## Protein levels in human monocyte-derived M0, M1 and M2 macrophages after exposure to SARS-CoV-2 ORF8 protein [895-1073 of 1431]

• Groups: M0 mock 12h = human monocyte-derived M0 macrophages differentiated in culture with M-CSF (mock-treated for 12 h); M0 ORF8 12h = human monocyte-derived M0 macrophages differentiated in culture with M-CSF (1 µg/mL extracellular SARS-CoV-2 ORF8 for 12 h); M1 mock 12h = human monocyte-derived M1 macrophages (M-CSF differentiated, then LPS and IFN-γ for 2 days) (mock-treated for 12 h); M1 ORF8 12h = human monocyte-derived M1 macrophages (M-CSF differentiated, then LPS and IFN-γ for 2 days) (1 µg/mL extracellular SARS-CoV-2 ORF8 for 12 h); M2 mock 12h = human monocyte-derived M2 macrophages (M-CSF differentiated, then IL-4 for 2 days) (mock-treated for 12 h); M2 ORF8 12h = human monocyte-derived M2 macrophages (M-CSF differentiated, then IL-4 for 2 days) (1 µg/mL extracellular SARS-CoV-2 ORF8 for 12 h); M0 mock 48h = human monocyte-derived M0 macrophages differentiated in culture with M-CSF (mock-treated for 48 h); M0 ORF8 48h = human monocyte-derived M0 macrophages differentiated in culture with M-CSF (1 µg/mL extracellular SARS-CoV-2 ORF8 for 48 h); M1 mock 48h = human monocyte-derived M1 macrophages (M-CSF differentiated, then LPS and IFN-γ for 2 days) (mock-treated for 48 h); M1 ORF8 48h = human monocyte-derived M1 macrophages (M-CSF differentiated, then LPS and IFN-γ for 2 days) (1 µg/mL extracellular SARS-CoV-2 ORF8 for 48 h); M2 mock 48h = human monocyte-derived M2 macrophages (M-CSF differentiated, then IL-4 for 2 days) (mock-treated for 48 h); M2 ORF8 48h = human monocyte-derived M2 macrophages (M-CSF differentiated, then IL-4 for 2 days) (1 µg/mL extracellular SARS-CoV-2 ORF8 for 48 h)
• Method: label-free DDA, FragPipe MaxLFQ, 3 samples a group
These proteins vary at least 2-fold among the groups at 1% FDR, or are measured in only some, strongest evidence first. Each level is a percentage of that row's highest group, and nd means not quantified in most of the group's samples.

gene,description,M0 mock 12h,M0 ORF8 12h,M1 mock 12h,M1 ORF8 12h,M2 mock 12h,M2 ORF8 12h,M0 mock 48h,M0 ORF8 48h,M1 mock 48h,M1 ORF8 48h,M2 mock 48h,M2 ORF8 48h
LMAN2L,VIP36-like protein,54,52,84,65,56,48,70,68,100,92,76,67
SLIRP,"SRA stem-loop-interacting RNA-binding protein, mitochondrial",25,27,71,50,48,100,27,32,31,42,38,75
GOLM2,Protein GOLM2,65,76,89,90,48,60,76,91,98,100,62,53
SH3GL1,Endophilin-A2,100,91,53,60,80,82,86,77,47,49,72,64
TEX2,Testis-expressed protein 2,60,63,48,nd,91,74,55,66,55,57,100,94
TMEM9B,Transmembrane protein 9B,60,67,49,42,80,76,72,66,46,50,100,85
HLA-A,"HLA class I histocompatibility antigen, A alpha chain",52,58,100,87,54,48,65,62,93,93,64,57
IFIH1,Interferon-induced helicase C domain-containing protein 1,nd,nd,97,100,nd,28,nd,28,87,72,nd,nd
MATK,Megakaryocyte-associated tyrosine-protein kinase,27,34,nd,nd,71,100,nd,32,nd,nd,59,71
CYCS,Cytochrome c,29,37,81,73,40,84,38,52,68,78,53,100
TANK,TRAF family member-associated NF-kappa-B activator,63,69,84,100,32,nd,55,59,84,85,nd,nd
CTSL,Procathepsin L,72,100,55,52,85,93,100,98,58,46,99,89
PSD3,PH and SEC7 domain-containing protein 3,68,76,67,46,70,68,77,90,50,47,79,100
LY9,T-lymphocyte surface antigen Ly-9,78,67,47,47,82,69,100,62,50,57,91,67
CLYBL,"Citramalyl-CoA lyase, mitochondrial",63,61,40,36,72,57,68,67,42,nd,100,83
ZEB2,Zinc finger E-box-binding homeobox 2,61,72,94,85,49,53,68,70,100,85,53,49
CYP51A1,Lanosterol 14-alpha demethylase,47,72,82,82,95,77,60,57,65,100,100,52
MANF,Mesencephalic astrocyte-derived neurotrophic factor,28,30,99,78,41,100,27,55,58,67,28,74
PPIA,Peptidyl-prolyl cis-trans isomerase A,33,25,48,45,42,100,24,38,29,33,29,76
RPL12,Large ribosomal subunit protein uL11,59,49,57,50,79,99,48,60,42,48,56,100
SLC43A2,Large neutral amino acids transporter small subunit 4,50,79,100,69,46,61,61,63,65,39,51,59
TMSB10,Thymosin beta-10,29,24,58,65,38,100,26,34,35,45,29,75
C19orf53,Leydig cell tumor 10 kDa protein homolog,72,74,39,nd,65,82,88,85,nd,43,84,100
HSDL1,Inactive hydroxysteroid dehydrogenase-like protein 1,59,64,93,70,50,46,69,57,100,83,57,52
MICU2,"Calcium uptake protein 2, mitochondrial",61,77,89,83,49,nd,78,69,100,98,61,47
GFM2,"Ribosome-releasing factor 2, mitochondrial",58,61,95,80,51,49,67,55,100,81,55,43
CLUH,Clustered mitochondria protein homolog,48,45,nd,59,85,100,34,48,nd,nd,70,87
FKBP3,Peptidyl-prolyl cis-trans isomerase FKBP3,84,58,48,59,83,96,71,78,42,51,75,100
TXNIP,Thioredoxin-interacting protein,73,58,nd,nd,96,85,63,37,nd,nd,100,72
HNMT,Histamine N-methyltransferase,100,74,45,54,98,81,87,76,51,60,78,66
UROD,Uroporphyrinogen decarboxylase,100,80,51,62,89,86,76,74,48,53,75,81
RPL13,Large ribosomal subunit protein eL13,64,57,44,47,53,65,57,68,39,52,67,100
MYG1,MYG1 exonuclease,87,80,53,54,100,91,78,72,55,48,84,65
TMEM120A,Transmembrane protein 120A,68,70,97,80,57,50,75,70,100,82,56,54
TOR2A,Torsin-2A,58,66,88,100,62,66,57,54,91,95,58,49
PHF5A,PHD finger-like domain-containing protein 5A,26,24,80,39,52,100,26,42,46,38,30,69
TRIR,Telomerase RNA component interacting RNase,59,50,43,46,74,100,57,50,42,48,62,88
H1-0,Histone H1.0,73,80,94,80,44,46,78,70,100,85,56,50
NRBP1,Nuclear receptor-binding protein,72,72,48,78,74,100,60,64,50,55,72,64
CTBP2,C-terminal-binding protein 2,71,82,83,84,50,48,74,79,100,77,50,53
ELOB,Elongin-B,100,80,59,75,91,99,76,82,49,64,83,95
MMAB,Corrinoid adenosyltransferase MMAB,59,64,86,86,48,50,66,65,94,100,62,55
PNPLA8,Calcium-independent phospholipase A2-gamma,47,60,98,86,54,47,64,55,100,86,61,nd
WIPF1,WAS/WASL-interacting protein family member 1,28,28,51,64,25,100,27,34,34,45,20,84
PITHD1,PITH domain-containing protein 1,99,93,50,62,48,57,100,77,57,59,60,50
DHCR7,7-dehydrocholesterol reductase,64,72,95,84,58,46,82,76,100,95,63,46
LHFPL2,LHFPL tetraspan subfamily member 2 protein,55,82,96,100,39,46,76,92,79,95,45,60
TDP2,Tyrosyl-DNA phosphodiesterase 2,100,95,47,63,72,83,95,97,54,65,83,84
TARS2,"Threonine--tRNA ligase, mitochondrial",66,63,98,86,95,79,52,47,100,91,94,84
RSU1,Ras suppressor protein 1,37,27,86,82,51,100,28,49,52,59,33,81
NAA50,N-alpha-acetyltransferase 50,39,30,45,nd,66,100,nd,38,35,29,44,81
C2,Complement C2,48,55,93,87,56,61,45,50,100,98,61,51
PXN,Paxillin,66,63,90,100,61,59,68,55,84,85,48,59
RRS1,Ribosome biogenesis regulatory protein homolog,49,57,65,51,75,72,57,64,56,52,100,98
LPCAT1,Lysophosphatidylcholine acyltransferase 1,86,90,62,48,71,67,100,92,62,54,72,68
DNASE2,Deoxyribonuclease-2-alpha,90,76,45,44,78,100,93,90,42,51,70,95
SEMA6B,Semaphorin-6B,60,96,82,58,nd,nd,76,72,100,29,nd,nd
NDUFAF4,NADH dehydrogenase [ubiquinone] 1 alpha subcomplex assembly factor 4,48,43,100,81,75,89,46,58,89,84,57,82
RBMS1,"RNA-binding motif, single-stranded-interacting protein 1",nd,nd,63,69,35,100,nd,nd,39,45,32,89
STX6,Syntaxin-6,62,49,90,83,54,nd,57,57,95,100,59,53
BASP1,Brain acid soluble protein 1,66,60,91,75,60,49,77,64,100,85,63,57
FCSK,L-fucose kinase,100,84,45,49,82,82,87,78,41,47,72,72
FAM136A,Protein FAM136A,26,36,69,47,37,100,27,37,41,37,32,79
LSP1,Lymphocyte-specific protein 1,96,100,63,54,89,83,91,86,52,48,82,80
OTULIN,Ubiquitin thioesterase otulin,100,83,51,64,97,76,90,81,47,54,82,67
GLA,Alpha-galactosidase A,66,63,66,61,61,48,73,76,75,100,75,67
PEA15,Astrocytic phosphoprotein PEA-15,55,55,74,100,50,48,47,59,72,71,45,58
SARDH,"Sarcosine dehydrogenase, mitochondrial",37,nd,nd,nd,70,53,35,nd,nd,nd,100,78
GRAMD4,GRAM domain-containing protein 4,88,87,70,50,73,62,100,89,58,55,74,65
GASK1B,Golgi-associated kinase 1B,63,93,99,72,40,42,80,81,100,89,49,nd
SLC16A3,Monocarboxylate transporter 4,53,59,100,89,52,50,57,61,95,86,51,49
PCYOX1L,Prenylcysteine oxidase 1-like,63,83,100,92,48,58,70,67,92,87,58,53
ERH,Enhancer of rudimentary homolog,40,44,100,85,47,79,41,55,82,73,43,76
C11orf68,UPF0696 protein C11orf68,100,74,42,56,65,62,81,70,37,43,57,59
GPC4,Glypican-4,75,100,98,70,46,55,71,91,86,57,38,76
S100A6,Protein S100-A6,42,35,42,43,59,100,36,41,29,31,33,55
GMFB,Glia maturation factor beta,100,75,50,53,91,80,80,76,44,52,68,66
FUS,RNA-binding protein FUS,47,37,51,57,64,100,35,46,51,51,52,100
FOLR2,Folate receptor beta,71,90,nd,nd,58,48,100,71,nd,nd,47,35
UQCC2,Ubiquinol-cytochrome c reductase complex assembly factor 2,43,51,95,94,44,71,57,65,91,100,53,71
ECI2,Enoyl-CoA delta isomerase 2,43,38,100,91,39,60,44,71,94,91,38,70
RNPS1,RNA-binding protein with serine-rich domain 1,53,61,100,94,44,47,59,61,95,90,68,58
CD180,CD180 antigen,92,100,75,67,87,84,90,79,65,49,80,61
BCAT1,"Branched-chain-amino-acid aminotransferase, cytosolic",100,85,49,72,69,68,79,83,51,63,55,58
STAG2,Cohesin subunit SA-2,65,68,95,73,52,53,70,61,100,78,49,46
MME,Neprilysin,64,78,nd,nd,42,41,100,76,nd,nd,47,40
HSPB1,Heat shock protein beta-1,55,42,42,54,66,100,47,69,40,55,49,90
OXCT1,"Succinyl-CoA:3-ketoacid coenzyme A transferase 1, mitochondrial",59,75,95,100,45,52,72,55,94,96,38,nd
BRK1,Protein BRICK1,51,46,51,55,73,100,50,60,37,39,51,100
ANP32A,Acidic leucine-rich nuclear phosphoprotein 32 family member A,100,92,50,63,88,93,99,76,55,50,70,64
CFL1,Cofilin-1,64,48,50,57,78,100,45,62,41,42,55,90
ZNF316,Zinc finger protein 316,49,49,nd,nd,99,69,48,51,nd,nd,100,88
CZIB,CXXC motif containing zinc binding protein,100,72,50,56,71,67,83,76,44,49,63,76
GRAMD1A,Protein Aster-A,nd,nd,100,60,nd,nd,nd,nd,94,49,nd,nd
SH3BGRL,Adapter SH3BGRL,67,44,45,44,63,100,44,55,32,36,39,73
TLE3,Transducin-like enhancer protein 3,100,80,nd,nd,62,54,92,69,nd,nd,58,55
BAK1,Bcl-2 homologous antagonist/killer,62,61,97,84,53,51,64,69,100,92,64,47
GUK1,Guanylate kinase,60,57,85,80,44,53,58,59,100,83,50,49
NCOA4,Nuclear receptor coactivator 4,nd,nd,100,88,nd,nd,nd,35,85,72,nd,nd
ISOC2,Isochorismatase domain-containing protein 2,49,43,100,74,52,87,37,52,86,73,51,91
NOC3L,Nucleolar complex protein 3 homolog,49,67,89,76,55,53,60,63,100,87,67,67
CHCHD4,Mitochondrial intermembrane space import and assembly protein 40,56,65,89,86,42,40,69,69,94,100,75,61
RMND1,Required for meiotic nuclear division protein 1 homolog,61,59,90,83,56,49,67,68,100,91,64,54
SMAP2,Stromal membrane-associated protein 2,62,56,93,100,52,61,57,57,97,78,49,64
SMPD2,Sphingomyelin phosphodiesterase 2,68,64,58,44,76,76,71,74,66,55,100,83
LXN,Latexin,100,80,50,48,49,47,96,77,nd,46,47,42
NDUFA6,NADH dehydrogenase [ubiquinone] 1 alpha subcomplex subunit 6,43,42,91,58,75,100,37,64,72,66,59,91
PRDX1,Peroxiredoxin-1,34,24,61,50,47,100,26,40,35,42,30,70
NRM,Nurim,70,63,96,74,56,59,69,64,100,76,60,43
TXLNA,Alpha-taxilin,78,64,57,68,98,100,64,72,50,70,88,88
SLC2A9,"Solute carrier family 2, facilitated glucose transporter member 9",81,75,51,49,68,59,100,92,52,48,72,68
FCER2,Low affinity immunoglobulin epsilon Fc receptor,nd,nd,nd,nd,99,64,nd,nd,nd,nd,100,36
CYRIA,CYFIP-related Rac1 interactor A,77,62,91,100,60,61,59,56,99,80,47,43
DENR,Density-regulated protein,100,79,40,44,80,73,82,75,42,49,74,67
BNIP2,BCL2/adenovirus E1B 19 kDa protein-interacting protein 2,100,86,50,55,88,83,86,78,49,47,72,69
SAP18,Histone deacetylase complex subunit SAP18,33,38,91,59,60,100,36,46,62,57,41,86
CLCN5,H(+)/Cl(-) exchange transporter 5,65,66,58,50,92,84,65,60,47,53,100,81
TSPAN3,Tetraspanin-3,nd,nd,100,88,29,nd,23,22,74,23,32,nd
HMGN2,Non-histone chromosomal protein HMG-17,66,63,36,30,85,92,80,56,45,40,60,100
RABGGTA,Geranylgeranyl transferase type-2 subunit alpha,100,68,50,63,95,87,78,74,50,63,83,82
CSTB,Cystatin-B,52,38,44,39,60,89,42,48,31,35,53,100
SULT1C2,Sulfotransferase 1C2,66,50,76,87,69,68,68,67,93,100,76,77
DRAP1,Dr1-associated corepressor,90,74,53,49,87,86,93,75,54,56,100,91
ARHGDIB,Rho GDP-dissociation inhibitor 2,100,86,44,56,100,85,88,84,42,53,94,84
RGS10,Regulator of G-protein signaling 10,67,61,58,67,90,100,56,60,45,56,77,79
OS9,Protein OS-9,69,90,52,48,81,76,80,85,44,51,100,79
NME2,Nucleoside diphosphate kinase B,100,78,57,72,93,97,80,86,49,64,73,83
APP,Amyloid-beta precursor protein,55,57,100,99,58,51,57,43,93,83,66,57
NDUFS4,"NADH dehydrogenase [ubiquinone] iron-sulfur protein 4, mitochondrial",33,nd,100,74,53,73,39,48,72,71,44,79
SLC1A5,Neutral amino acid transporter B(0),68,83,41,48,50,48,86,100,46,87,63,73
PRKACB,cAMP-dependent protein kinase catalytic subunit beta,84,73,nd,nd,100,86,68,72,41,38,86,84
DYNLRB1,Dynein light chain roadblock-type 1,32,32,49,43,51,100,33,40,nd,33,34,75
ACOT11,Acyl-coenzyme A thioesterase 11,100,82,48,47,94,80,85,84,47,48,69,73
MLYCD,"Malonyl-CoA decarboxylase, mitochondrial",48,60,78,65,nd,44,61,60,100,84,nd,53
CSF2RA,Granulocyte-macrophage colony-stimulating factor receptor subunit alpha,85,100,66,55,72,74,80,93,nd,48,61,63
SNRPGP15,Putative small nuclear ribonucleoprotein G-like protein 15,47,36,62,38,68,100,37,46,45,50,48,90
MEMO1,Protein MEMO1,94,61,46,60,100,91,62,61,42,56,74,76
RASSF2,Ras association domain-containing protein 2,100,73,49,63,75,79,84,73,51,57,79,69
ASMTL,Probable bifunctional dTTP/UTP pyrophosphatase/methyltransferase protein,100,82,60,62,68,63,84,72,66,62,56,49
HSD17B10,3-hydroxyacyl-CoA dehydrogenase type-2,45,46,100,83,50,73,44,57,83,82,42,65
PRTN3,Myeloblastin,71,85,67,65,77,100,78,58,58,41,71,57
SUGP2,SURP and G-patch domain-containing protein 2,nd,45,nd,53,65,68,40,56,nd,68,74,100
NME1,Nucleoside diphosphate kinase A,100,81,57,70,94,95,81,80,49,60,73,84
LAMTOR5,Ragulator complex protein LAMTOR5,45,58,87,100,47,84,52,64,88,87,45,74
PRDX5,"Peroxiredoxin-5, mitochondrial",40,33,100,74,47,95,32,43,63,66,37,73
S100A4,Protein S100-A4,60,37,47,46,55,100,39,47,31,35,34,62
NUDT21,Cleavage and polyadenylation specificity factor subunit 5,31,28,85,70,44,100,29,41,61,55,33,78
CBL,E3 ubiquitin-protein ligase CBL,99,75,55,59,100,85,96,86,50,55,95,73
MARCHF5,E3 ubiquitin-protein ligase MARCHF5,52,51,90,74,54,46,50,49,100,89,67,61
HS1BP3,HCLS1-binding protein 3,100,72,48,67,88,88,76,75,47,60,74,66
RPS10,Small ribosomal subunit protein eS10,66,46,57,40,83,100,54,71,40,48,60,93
DMAC2L,"ATP synthase subunit s, mitochondrial",nd,nd,89,100,42,48,nd,nd,89,82,nd,48
COMMD9,COMM domain-containing protein 9,53,43,51,65,60,100,45,59,45,53,49,87
CDC40,Pre-mRNA-processing factor 17,46,73,90,86,72,66,66,65,89,100,82,73
GLUL,Glutamine synthetase,61,80,53,100,47,60,45,64,46,62,50,55
C1orf162,Transmembrane protein C1orf162,34,nd,nd,nd,94,73,50,nd,nd,55,100,93
MRPS16,Small ribosomal subunit protein bS16m,45,47,100,85,51,72,46,45,72,77,47,61
TRPV4,Transient receptor potential cation channel subfamily V member 4,97,87,nd,nd,50,nd,98,100,nd,nd,54,41
LACC1,Purine nucleoside phosphorylase LACC1,96,100,nd,36,59,74,62,76,nd,nd,53,50
MAPK13,Mitogen-activated protein kinase 13,65,48,nd,nd,88,100,52,45,nd,nd,81,80
SPP1,Osteopontin,36,62,nd,nd,56,45,38,63,nd,nd,83,100
RPL32,Large ribosomal subunit protein eL32,69,61,53,50,61,77,58,71,49,56,72,100
NDUFS5,NADH dehydrogenase [ubiquinone] iron-sulfur protein 5,40,31,100,63,65,92,42,51,70,62,51,91
CMTM7,CKLF-like MARVEL transmembrane domain-containing protein 7,87,92,54,44,89,79,100,91,57,50,91,80
SUPV3L1,"ATP-dependent RNA helicase SUPV3L1, mitochondrial",49,58,86,72,49,49,60,59,100,92,56,44
DNAJB12,DnaJ homolog subfamily B member 12,51,50,100,90,57,60,51,63,89,95,49,67
TCEAL3,Transcription elongation factor A protein-like 3,77,67,43,53,100,87,84,64,61,54,72,68
TTC7B,Tetratricopeptide repeat protein 7B,nd,47,88,82,nd,nd,59,44,100,86,50,nd
FCGR3A,Low affinity immunoglobulin gamma Fc region receptor III-A,87,95,45,nd,84,78,98,88,55,nd,100,51
FKBP2,Peptidyl-prolyl cis-trans isomerase FKBP2,35,39,100,70,61,98,43,65,64,70,44,94
S100A11,Protein S100-A11,45,33,48,42,56,100,31,44,36,33,34,63
MRPS23,Small ribosomal subunit protein mS23,51,67,100,99,53,67,45,61,84,86,60,68
MRPL13,Large ribosomal subunit protein uL13m,46,54,93,100,65,78,47,62,80,79,57,83
RHOC,Rho-related GTP-binding protein RhoC,71,63,100,89,58,46,68,71,82,79,51,54
ISCU,Iron-sulfur cluster assembly enzyme ISCU,nd,nd,100,59,32,55,nd,42,75,61,26,56
EHHADH,Peroxisomal bifunctional enzyme,65,73,92,73,50,48,79,78,100,93,66,88
LILRA2,Leukocyte immunoglobulin-like receptor subfamily A member 2,76,73,nd,nd,100,91,59,58,nd,nd,88,91
QKI,KH domain-containing RNA-binding protein QKI,35,29,69,59,37,100,27,50,47,50,28,88
SDHD,"Succinate dehydrogenase [ubiquinone] cytochrome b small subunit, mitochondrial",57,51,84,78,59,46,59,57,100,96,67,55